Plasma metabolites of female and male F344 rats across 1–8 weeks of treadmill endurance training

Adult Fischer 344 rats of both sexes ran on a treadmill five days a week at about 70% of VO2max, with session length and intensity rising progressively, and were sampled after 1, 2, 4 or 8 weeks. Sedentary controls were handled on a stationary treadmill and sampled alongside the 8-week group. Polar metabolites and lipids in plasma were measured by untargeted hydrophilic-interaction LC-MS in positive ion mode.

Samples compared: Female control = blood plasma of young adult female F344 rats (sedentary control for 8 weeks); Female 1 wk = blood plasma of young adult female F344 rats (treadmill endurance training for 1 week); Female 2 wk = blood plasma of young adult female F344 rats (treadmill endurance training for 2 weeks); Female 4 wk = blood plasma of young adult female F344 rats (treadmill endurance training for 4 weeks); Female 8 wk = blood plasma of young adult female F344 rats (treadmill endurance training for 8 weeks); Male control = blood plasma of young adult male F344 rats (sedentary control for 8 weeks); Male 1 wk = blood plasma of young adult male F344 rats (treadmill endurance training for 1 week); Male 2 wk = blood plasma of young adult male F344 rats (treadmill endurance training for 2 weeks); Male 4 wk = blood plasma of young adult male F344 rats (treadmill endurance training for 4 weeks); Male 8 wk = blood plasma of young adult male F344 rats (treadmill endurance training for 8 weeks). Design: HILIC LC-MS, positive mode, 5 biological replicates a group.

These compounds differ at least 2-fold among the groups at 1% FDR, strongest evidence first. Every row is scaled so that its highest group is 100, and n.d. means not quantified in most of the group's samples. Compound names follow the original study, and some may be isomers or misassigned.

compound	Female control	Female 1 wk	Female 2 wk	Female 4 wk	Female 8 wk	Male control	Male 1 wk	Male 2 wk	Male 4 wk	Male 8 wk
Cortisol	11	13	13	7	6	62	100	74	92	35
DMGV	100	88	93	62	51	27	44	43	29	23
Glycocholic acid	51	100	38	42	50	17	3	12	3	12
SM with a 18:1 acyl chain	84	99	100	72	63	31	44	45	27	30
SM with a 22:1 acyl chain	100	85	88	87	78	35	43	48	32	40
5-Methylcytosine	91	80	82	93	100	37	38	34	48	56
N4-Acetylcytidine	80	100	81	80	78	31	34	32	41	46
N-Acetyltryptophan	84	99	100	69	66	40	41	36	34	40
SM with a 18:0 acyl chain	75	92	100	72	61	34	43	42	28	34
Cer 18:1;O2/16:0	43	44	46	36	33	86	100	98	76	99
PS P-36:2	66	100	45	46	49	23	66	75	20	23
CAR 18:1;OH	63	93	100	36	43	21	31	36	19	35
N-Methylproline	19	100	79	34	19	34	47	46	20	32
CAR 3:0	40	36	37	39	43	69	99	100	83	95
PC P-38:7	100	86	98	94	78	48	52	59	52	44
CAR 4:0	41	31	29	46	46	86	97	100	86	88
N-alpha-Acetylarginine	52	100	41	28	38	29	78	70	35	15
3-Methylhistidine	50	63	62	50	43	79	88	100	84	88
Biotin	76	87	100	64	58	40	32	36	36	40
SM 38:1;O2	92	97	100	90	74	48	50	52	38	56
CAR 12:1	100	91	90	56	49	43	72	83	39	20
CAR 5:0	48	45	42	40	39	73	100	83	75	86
Carnitine	46	47	40	53	53	75	92	100	77	86
CAR 14:1	82	94	100	53	51	38	56	53	35	42
CAR 18:2	69	87	100	53	39	36	52	57	36	31
CAR 16:0;OH	62	72	100	24	38	27	55	44	23	48
GABA	60	74	100	33	27	23	26	34	27	23
Homoarginine	50	100	93	39	46	31	48	49	40	47
CAR 14:0	79	84	100	46	48	40	53	51	32	43
CAR 14:2	72	100	99	55	49	41	72	72	39	43
4-Acetamidobutanoic acid	91	100	83	62	65	57	61	55	54	41
PE 36:4	63	38	45	51	53	100	77	73	95	87
LPC 24:0	88	64	70	100	77	47	51	46	42	70
Acisoga	83	100	96	71	58	64	68	76	57	40
CAR 18:1	64	80	100	44	37	43	43	51	36	33
Phenylacetylglycine	51	83	100	64	92	46	29	41	41	48
N-Acetylleucine	100	90	85	64	81	56	46	47	55	54
Adenosine	55	54	69	10	10	78	38	100	62	42
Imidazoleacetic acid	68	61	65	47	48	77	100	83	74	75
CAR 16:0	84	87	100	58	52	52	73	77	56	41
CAR 8:0	66	54	48	53	57	63	89	100	60	36
PE 38:6	68	49	50	56	50	98	90	84	100	53
PE 34:2	67	46	45	58	56	90	78	79	100	87
Imidazolepropionic acid	42	40	52	34	41	77	91	100	81	71
CAR 20:4	73	89	100	68	35	59	45	66	42	26
Hippuric acid	78	54	61	52	100	66	25	50	60	80
Putrescine	66	64	63	55	46	96	100	97	67	69
N-Acetylputrescine	57	82	66	58	54	65	100	72	49	44
PC 34:4	77	48	53	62	81	74	75	68	76	100
CAR 7:0	32	35	42	37	30	30	100	67	39	46
Sphinganine	51	32	56	21	45	100	23	53	75	76
Ectoine	36	100	71	29	38	47	56	51	32	43
N-Acetylhistamine	67	59	80	45	56	82	100	94	74	74
PE 38:4	66	54	58	48	59	100	67	70	91	86
Methylimidazoleacetic acid	54	100	96	40	51	49	71	62	56	94
PE P-36:3	98	81	93	100	93	69	50	67	64	80
LPC 16:1	54	42	42	53	64	48	59	49	56	100
CAR 6:0	63	55	55	49	46	79	100	100	67	90
1-Methylguanosine	89	100	80	74	68	41	59	64	41	39
PE 36:2	57	42	39	58	66	79	65	55	100	94
PE P-36:5	90	75	92	60	60	100	32	70	82	80
SM with a 14:0 acyl chain	100	77	49	49	75	47	98	97	52	42
PE P-38:6	100	81	94	77	73	87	42	72	76	73
21-Deoxycortisol	100	94	96	100	76	46	87	69	53	67

Sex separates the groups most clearly. Males carry more free carnitine, short-chain acylcarnitines (C3, C4, C5), 3-methylhistidine (a marker of muscle protein turnover) and Cer 18:1;O2/16:0, while females carry more sphingomyelins, 5-methylcytosine and N4-acetylcytidine. In females, several long-chain acylcarnitines such as CAR 14:0, 14:1 and 18:2 peak at 1–2 weeks of training and are lower at 4–8 weeks. Sedentary controls were sampled only at the 8-week point, and rats make mainly corticosterone, so cortisol is a minor steroid in this species.